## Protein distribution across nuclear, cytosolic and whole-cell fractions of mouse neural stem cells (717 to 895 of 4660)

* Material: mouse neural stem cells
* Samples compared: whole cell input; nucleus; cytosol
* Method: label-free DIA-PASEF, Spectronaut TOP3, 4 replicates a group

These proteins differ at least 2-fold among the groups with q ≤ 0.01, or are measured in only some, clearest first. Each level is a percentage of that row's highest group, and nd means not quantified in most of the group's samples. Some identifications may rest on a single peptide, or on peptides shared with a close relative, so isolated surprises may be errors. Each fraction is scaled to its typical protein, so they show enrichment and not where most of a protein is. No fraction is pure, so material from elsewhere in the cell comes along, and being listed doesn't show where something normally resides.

Chromatin assembly factor 1 subunit A (Chaf1a): whole cell input = 20, nucleus = 100, cytosol = 13; Ubiquitin carboxyl-terminal hydrolase 11 (Usp11): whole cell input = 60, nucleus = 10, cytosol = 100; Protein HGH1 homolog (Hgh1): whole cell input = 58, nucleus = 14, cytosol = 100; BRD4-interacting chromatin-remodeling complex-associated protein (Bicra): whole cell input = 22, nucleus = 100, cytosol = 7; Acyl-protein thioesterase 1 (Lypla1): whole cell input = 54, nucleus = 15, cytosol = 100; TAR DNA-binding protein 43 (Tardbp): whole cell input = 24, nucleus = 100, cytosol = 13; RNA 3'-terminal phosphate cyclase (RtcA): whole cell input = 50, nucleus = 13, cytosol = 100; 26S proteasome regulatory subunit 8 (Psmc5): whole cell input = 53, nucleus = 14, cytosol = 100.
RNA-binding motif protein, X chromosome (Rbmx): whole cell input = 11, nucleus = 100, cytosol = 10; tRNA pseudouridine synthase Pus10 (Pus10): whole cell input = 43, nucleus = 10, cytosol = 100; CCAAT/enhancer-binding protein zeta (Cebpz): whole cell input = 28, nucleus = 100, cytosol = 8; Histone-lysine N-methyltransferase SETD7 (Setd7): whole cell input = 49, nucleus = 10, cytosol = 100; Eukaryotic translation initiation factor 2A (Eif2a): whole cell input = 48, nucleus = 15, cytosol = 100; Acyl-protein thioesterase 2 (Lypla2): whole cell input = 56, nucleus = 14, cytosol = 100; Phosphatidylcholine transfer protein (Pctp): whole cell input = 60, nucleus = 5, cytosol = 100; Zinc finger protein with KRAB and SCAN domains 3 (Zkscan3): whole cell input = 22, nucleus = 100, cytosol = 10.
tRNA (adenine(58)-N(1))-methyltransferase non-catalytic subunit TRM6 (Trmt6): whole cell input = 47, nucleus = 13, cytosol = 100; Proliferation marker protein Ki-67 (Mki67): whole cell input = 4, nucleus = 100, cytosol = 7; Inner nuclear membrane protein Man1 (Lemd3): whole cell input = 26, nucleus = 100, cytosol = 9; Kinesin-like protein KIF20A (Kif20a): whole cell input = 37, nucleus = 100, cytosol = 11; Fas apoptotic inhibitory molecule 1 (Faim): whole cell input = 52, nucleus = 9, cytosol = 100; Four and a half LIM domains protein 1 (Fhl1): whole cell input = 40, nucleus = 12, cytosol = 100; Mitogen-activated protein kinase 14 (Mapk14): whole cell input = 56, nucleus = 9, cytosol = 100; THO complex subunit 5 homolog (Thoc5): whole cell input = 13, nucleus = 100, cytosol = 13.
Proteasome subunit beta type-3 (Psmb3): whole cell input = 40, nucleus = 15, cytosol = 100; Translation initiation factor eIF2B subunit delta (Eif2b4): whole cell input = 56, nucleus = 14, cytosol = 100; Large ribosomal subunit protein eL39 (Rpl39): whole cell input = 28, nucleus = 12, cytosol = 100; Pseudouridylate synthase RPUSD2 (Rpusd2): whole cell input = 46, nucleus = 10, cytosol = 100; Cilia- and flagella-associated protein 36 (Cfap36): whole cell input = 72, nucleus = 11, cytosol = 100; RAB7A-interacting MON1-CCZ1 complex subunit 1 (Rimoc1): whole cell input = 57, nucleus = 14, cytosol = 100; E3 ubiquitin-protein ligase SHPRH (Shprh): whole cell input = 27, nucleus = 100, cytosol = 10; 4-trimethylaminobutyraldehyde dehydrogenase (Aldh9a1): whole cell input = 55, nucleus = 13, cytosol = 100.
28S rRNA (cytosine-C(5))-methyltransferase (Nop2): whole cell input = 14, nucleus = 100, cytosol = 7; Wings apart-like protein homolog (Wapl): whole cell input = 34, nucleus = 100, cytosol = 13; Translation initiation factor eIF2B subunit beta (Eif2b2): whole cell input = 57, nucleus = 14, cytosol = 100; Hypoxanthine-guanine phosphoribosyltransferase (Hprt1): whole cell input = 50, nucleus = 11, cytosol = 100; Protein SGT1 homolog (Sugt1): whole cell input = 75, nucleus = 14, cytosol = 100; Programmed cell death protein 5 (Pdcd5): whole cell input = 61, nucleus = 12, cytosol = 100; Protein MON2 homolog (Mon2): whole cell input = 63, nucleus = 15, cytosol = 100; CTP synthase 2 (Ctps2): whole cell input = 50, nucleus = 12, cytosol = 100.
Homeobox protein EMX1 (Emx1): whole cell input = 54, nucleus = 100, cytosol = 7; 26S proteasome non-ATPase regulatory subunit 12 (Psmd12): whole cell input = 55, nucleus = 16, cytosol = 100; Probable E3 ubiquitin-protein ligase HERC4 (Herc4): whole cell input = 56, nucleus = 13, cytosol = 100; General transcription factor 3C polypeptide 1 (Gtf3c1): whole cell input = 25, nucleus = 100, cytosol = 14; Large ribosomal subunit protein uL3 (Rpl3): whole cell input = 57, nucleus = 16, cytosol = 100; Ubiquitin carboxyl-terminal hydrolase 5 (Usp5): whole cell input = 48, nucleus = 12, cytosol = 100; Ubiquitin-conjugating enzyme E2 C (Ube2c): whole cell input = 62, nucleus = 13, cytosol = 100; Translocon-associated protein subunit alpha (Ssr1): whole cell input = 48, nucleus = 100, cytosol = 11.
Coatomer subunit epsilon (Cope): whole cell input = 62, nucleus = 14, cytosol = 100; Aflatoxin B1 aldehyde reductase member 2 (Akr7a2): whole cell input = 50, nucleus = 15, cytosol = 100; Immunity-related GTPase family Q protein (Irgq): whole cell input = 58, nucleus = 17, cytosol = 100; ATP-dependent 6-phosphofructokinase, muscle type (Pfkm): whole cell input = 47, nucleus = 10, cytosol = 100; Polypyrimidine tract-binding protein 2 (Ptbp2): whole cell input = 18, nucleus = 100, cytosol = 14; Dolichyl-diphosphooligosaccharide--protein glycosyltransferase subunit TMEM258 (Tmem258): whole cell input = 47, nucleus = 100, cytosol = 10; Zinc finger and BTB domain-containing protein 14 (Zbtb14): whole cell input = 10, nucleus = 100, cytosol = 8; Periodic tryptophan protein 2 homolog (Pwp2): whole cell input = 12, nucleus = 100, cytosol = 11.
Homeobox protein OTX1 (Otx1): whole cell input = 43, nucleus = 100, cytosol = 13; AT-rich interactive domain-containing protein 1B (Arid1b): whole cell input = 23, nucleus = 100, cytosol = 8; Acyl-CoA-binding domain-containing protein 6 (Acbd6): whole cell input = 48, nucleus = 11, cytosol = 100; DnaJ homolog subfamily C member 1 (Dnajc1): whole cell input = 38, nucleus = 100, cytosol = 12; SEC14 domain and spectrin repeat-containing protein 1 (Sestd1): whole cell input = 64, nucleus = 15, cytosol = 100; ADP-ribose pyrophosphatase, mitochondrial (Nudt9): whole cell input = 43, nucleus = 11, cytosol = 100; Histidine--tRNA ligase, cytoplasmic (Hars1): whole cell input = 50, nucleus = 15, cytosol = 100; Zinc phosphodiesterase ELAC protein 2 (Elac2): whole cell input = 53, nucleus = 15, cytosol = 100.
YEATS domain-containing protein 2 (Yeats2): whole cell input = 27, nucleus = 100, cytosol = 9; Chromosome-associated kinesin KIF4 (Kif4): whole cell input = 31, nucleus = 100, cytosol = 14; Ubiquitin carboxyl-terminal hydrolase 48 (Usp48): whole cell input = 17, nucleus = 100, cytosol = 10; TERF1-interacting nuclear factor 2 (Tinf2): whole cell input = 33, nucleus = 100, cytosol = 13; Tyrosine-protein kinase CSK (Csk): whole cell input = 54, nucleus = 15, cytosol = 100; LIM/homeobox protein Lhx2 (Lhx2): whole cell input = 35, nucleus = 100, cytosol = 14; Calcyclin-binding protein (Cacybp): whole cell input = 64, nucleus = 16, cytosol = 100; E3 ubiquitin-protein ligase UBR4 (Ubr4): whole cell input = 58, nucleus = 15, cytosol = 100.
Acetyl-CoA carboxylase 1 (Acaca): whole cell input = 66, nucleus = 14, cytosol = 100; Cysteine sulfinic acid decarboxylase (Csad): whole cell input = 52, nucleus = 7, cytosol = 100; Myb/SANT-like DNA-binding domain-containing protein 3 (Msantd3): whole cell input = 28, nucleus = 100, cytosol = 7; Histone deacetylase 1 (Hdac1): whole cell input = 24, nucleus = 100, cytosol = 14; Zinc finger protein 710 (Znf710): whole cell input = 34, nucleus = 100, cytosol = 7; Thiamine-triphosphatase (Thtpa): whole cell input = 48, nucleus = 8, cytosol = 100; Cilia- and flagella-associated protein 418 (Cfap418): whole cell input = 70, nucleus = 8, cytosol = 100; Serine/threonine-protein phosphatase 4 regulatory subunit 1 (Ppp4r1): whole cell input = 61, nucleus = 15, cytosol = 100.
Large ribosomal subunit protein uL30 (Rpl7): whole cell input = 51, nucleus = 16, cytosol = 100; Proteasome subunit alpha type-4 (Psma4): whole cell input = 55, nucleus = 14, cytosol = 100; N-acylneuraminate cytidylyltransferase (Cmas): whole cell input = 20, nucleus = 100, cytosol = 12; LIM domain-containing protein 1 (Limd1): whole cell input = 71, nucleus = 14, cytosol = 100; Protein transport protein Sec61 subunit gamma (Sec61g): whole cell input = 48, nucleus = 100, cytosol = 7; HSPB1-associated protein 1 (Hspbap1): whole cell input = 53, nucleus = 12, cytosol = 100; Ubiquitin-like domain-containing CTD phosphatase 1 (Ublcp1): whole cell input = 51, nucleus = 13, cytosol = 100; Transcriptional regulator QRICH1 (Qrich1): whole cell input = 76, nucleus = 16, cytosol = 100.
Polypyrimidine tract-binding protein 1 (Ptbp1): whole cell input = 20, nucleus = 100, cytosol = 13; DDB1- and CUL4-associated factor 1 (Dcaf1): whole cell input = 49, nucleus = 15, cytosol = 100; Pre-mRNA-processing-splicing factor 8 (Prpf8): whole cell input = 16, nucleus = 100, cytosol = 15; 14-3-3 protein gamma (Ywhag): whole cell input = 54, nucleus = 15, cytosol = 100; Eukaryotic translation initiation factor 3 subunit G (Eif3g): whole cell input = 59, nucleus = 15, cytosol = 100; Ubiquitin-ribosomal protein eS31 fusion protein (Rps27a): whole cell input = 55, nucleus = 14, cytosol = 100; Lariat debranching enzyme (Dbr1): whole cell input = 56, nucleus = 15, cytosol = 100; 5'-deoxynucleotidase HDDC2 (Hddc2): whole cell input = 55, nucleus = 13, cytosol = 100.
Gigaxonin (Gan): whole cell input = 50, nucleus = 14, cytosol = 100; Large ribosomal subunit protein eL24 (Rpl24): whole cell input = 50, nucleus = 13, cytosol = 100; Transcription factor MafG (Mafg): whole cell input = 23, nucleus = 100, cytosol = 13; WW domain-binding protein 11 (Wbp11): whole cell input = 30, nucleus = 100, cytosol = 14; Isochorismatase domain-containing protein 1 (Isoc1): whole cell input = 50, nucleus = 11, cytosol = 100; Ankyrin repeat domain-containing protein 11 (Ankrd11): whole cell input = 31, nucleus = 100, cytosol = 13; Steroid receptor RNA activator 1 (Sra1): whole cell input = 67, nucleus = 9, cytosol = 100; SUZ RNA-binding domain-containing (Szrd1): whole cell input = 37, nucleus = 13, cytosol = 100.
Small subunit processome component 20 homolog (Utp20): whole cell input = 38, nucleus = 100, cytosol = 12; Ribosome quality control complex subunit NEMF (Nemf): whole cell input = 53, nucleus = 17, cytosol = 100; EEF1A lysine methyltransferase 2 (Eef1akmt2): whole cell input = 54, nucleus = 9, cytosol = 100; E1A-binding protein p400 (Ep400): whole cell input = 22, nucleus = 100, cytosol = 13; Allograft inflammatory factor 1-like (Aif1l): whole cell input = 71, nucleus = 14, cytosol = 100; RNA-binding protein 15 (Rbm15): whole cell input = 21, nucleus = 100, cytosol = 10; Calcium load-activated calcium channel (Tmco1): whole cell input = 56, nucleus = 100, cytosol = 14; Phosphatidylinositide phosphatase SAC2 (Inpp5f): whole cell input = 59, nucleus = 16, cytosol = 100.
Histone-arginine methyltransferase CARM1 (Carm1): whole cell input = 65, nucleus = 14, cytosol = 100; Pumilio homolog 3 (Pum3): whole cell input = 16, nucleus = 100, cytosol = 11; Protein LYRIC (Mtdh): whole cell input = 49, nucleus = 100, cytosol = 10; Rho GTPase-activating protein 1 (Arhgap1): whole cell input = 76, nucleus = 16, cytosol = 100; 26S proteasome non-ATPase regulatory subunit 13 (Psmd13): whole cell input = 55, nucleus = 16, cytosol = 100; Guanine nucleotide-binding protein-like 1 (Gnl1): whole cell input = 52, nucleus = 12, cytosol = 100; Voltage-gated monoatomic cation channel TMEM109 (Tmem109): whole cell input = 69, nucleus = 100, cytosol = 10; Craniofacial development protein 1 (Cfdp1): whole cell input = 63, nucleus = 16, cytosol = 100.
Peregrin (Brpf1): whole cell input = 30, nucleus = 100, cytosol = 11; Ceramide transfer protein (Cert1): whole cell input = 56, nucleus = 13, cytosol = 100; Glutathione S-transferase LANCL1 (Lancl1): whole cell input = 46, nucleus = 9, cytosol = 100; Protein FAM107B (Fam107b): whole cell input = 31, nucleus = 10, cytosol = 100; Probable RNA polymerase II nuclear localization protein SLC7A6OS (Slc7a6os): whole cell input = 52, nucleus = 11, cytosol = 100; B-cell CLL/lymphoma 7 protein family member A (Bcl7a): whole cell input = 23, nucleus = 100, cytosol = 12; Adapter molecule crk (Crk): whole cell input = 53, nucleus = 10, cytosol = 100; Translation initiation factor eIF2B subunit epsilon (Eif2b5): whole cell input = 56, nucleus = 15, cytosol = 100.
V-type proton ATPase catalytic subunit A (Atp6v1a): whole cell input = 52, nucleus = 14, cytosol = 100; Zinc finger protein 592 (Znf592): whole cell input = 27, nucleus = 100, cytosol = 11; E3 ubiquitin-protein ligase PPP1R11 (Ppp1r11): whole cell input = 42, nucleus = 10, cytosol = 100; NUAK family SNF1-like kinase 2 (Nuak2): whole cell input = 45, nucleus = 12, cytosol = 100; Kinesin-like protein KIF22 (Kif22): whole cell input = 34, nucleus = 100, cytosol = 13; Endoplasmic reticulum membrane protein complex subunit 7 (Emc7): whole cell input = 55, nucleus = 100, cytosol = 12; Prefoldin subunit 1 (Pfdn1): whole cell input = 59, nucleus = 12, cytosol = 100; Matrin-3 (Matr3): whole cell input = 26, nucleus = 100, cytosol = 11.
N-alpha-acetyltransferase 50 (Naa50): whole cell input = 52, nucleus = 14, cytosol = 100; V-type proton ATPase subunit B, brain isoform (Atp6v1b2): whole cell input = 59, nucleus = 16, cytosol = 100; Eukaryotic translation elongation factor 1 epsilon-1 (Eef1e1): whole cell input = 52, nucleus = 16, cytosol = 100; Nucleolar protein 4-like (Nol4l): whole cell input = 28, nucleus = 100, cytosol = 14; Transcription factor BTF3 (Btf3): whole cell input = 75, nucleus = 15, cytosol = 100; Queuine tRNA-ribosyltransferase accessory subunit 2 (Qtrt2): whole cell input = 50, nucleus = 16, cytosol = 100; Endoribonuclease Dicer (Dicer1): whole cell input = 60, nucleus = 15, cytosol = 100; Large ribosomal subunit protein eL32 (Rpl32): whole cell input = 50, nucleus = 16, cytosol = 100.
Ubiquitin domain-containing protein UBFD1 (Ubfd1): whole cell input = 55, nucleus = 12, cytosol = 100; Small ribosomal subunit protein eS28 (Rps28): whole cell input = 30, nucleus = 10, cytosol = 100; Histone H1.5 (H1-5): whole cell input = 17, nucleus = 100, cytosol = 9; Cytokine-like nuclear factor N-PAC (Glyr1): whole cell input = 50, nucleus = 100, cytosol = 12; Tyrosine--tRNA ligase, cytoplasmic (Yars1): whole cell input = 52, nucleus = 17, cytosol = 100; Chromatin assembly factor 1 subunit B (Chaf1b): whole cell input = 19, nucleus = 100, cytosol = 15; Creatine kinase M-type (Ckm): whole cell input = 50, nucleus = 7, cytosol = 100; U3 small nucleolar RNA-associated protein 4 homolog (Utp4): whole cell input = 16, nucleus = 100, cytosol = 14.
Thioredoxin domain-containing protein 17 (Txndc17): whole cell input = 35, nucleus = 8, cytosol = 100; NudC domain-containing protein 2 (Nudcd2): whole cell input = 49, nucleus = 12, cytosol = 100; Calpain-2 catalytic subunit (Capn2): whole cell input = 73, nucleus = 15, cytosol = 100; Biliverdin reductase A (Blvra): whole cell input = 55, nucleus = 16, cytosol = 100; Ubiquitin carboxyl-terminal hydrolase 15 (Usp15): whole cell input = 53, nucleus = 14, cytosol = 100; Protein SON (Son): whole cell input = 28, nucleus = 100, cytosol = 15; Chromobox protein homolog 5 (Cbx5): whole cell input = 10, nucleus = 100, cytosol = 11; Muskelin (Mkln1): whole cell input = 54, nucleus = 16, cytosol = 100.
Transitional endoplasmic reticulum ATPase (Vcp): whole cell input = 54, nucleus = 15, cytosol = 100; Structural maintenance of chromosomes flexible hinge domain-containing protein 1 (Smchd1): whole cell input = 21, nucleus = 100, cytosol = 13; Ras-related protein Rab-27A (Rab27a): whole cell input = 23, nucleus = 10, cytosol = 100; Transport and Golgi organization 2 homolog (Tango2): whole cell input = 47, nucleus = 12, cytosol = 100; RNA 3'-terminal phosphate cyclase-like protein (Rcl1): whole cell input = 15, nucleus = 100, cytosol = 14; Translation factor Guf1, mitochondrial (Guf1): whole cell input = 39, nucleus = 100, cytosol = 10; ELAV-like protein 1 (Elavl1): whole cell input = 20, nucleus = 100, cytosol = 13; Bromodomain-containing protein 1 (Brd1): whole cell input = 7, nucleus = 100, cytosol = nd.
Multifunctional methyltransferase subunit TRM112-like protein (Trmt112): whole cell input = 56, nucleus = 8, cytosol = 100; Signal recognition particle receptor subunit beta (Srprb): whole cell input = 65, nucleus = 100, cytosol = 12; Histone H1.1 (H1-1): whole cell input = 14, nucleus = 100, cytosol = 9; Nucleoporin NUP42 (Nup42): whole cell input = 22, nucleus = 100, cytosol = 14; Ubiquitin carboxyl-terminal hydrolase 42 (Usp42): whole cell input = 27, nucleus = 100, cytosol = 12; Nuclear transport factor 2 (Nutf2): whole cell input = 48, nucleus = 11, cytosol = 100; Switch-associated protein 70 (Swap70): whole cell input = 58, nucleus = 17, cytosol = 100; Apoptotic protease-activating factor 1 (Apaf1): whole cell input = 44, nucleus = 11, cytosol = 100.
Cell cycle checkpoint protein RAD1 (Rad1): whole cell input = 46, nucleus = 10, cytosol = 100; 14-3-3 protein epsilon (Ywhae): whole cell input = 52, nucleus = 15, cytosol = 100; Histone acetyltransferase KAT6B (Kat6b): whole cell input = 25, nucleus = 100, cytosol = 8.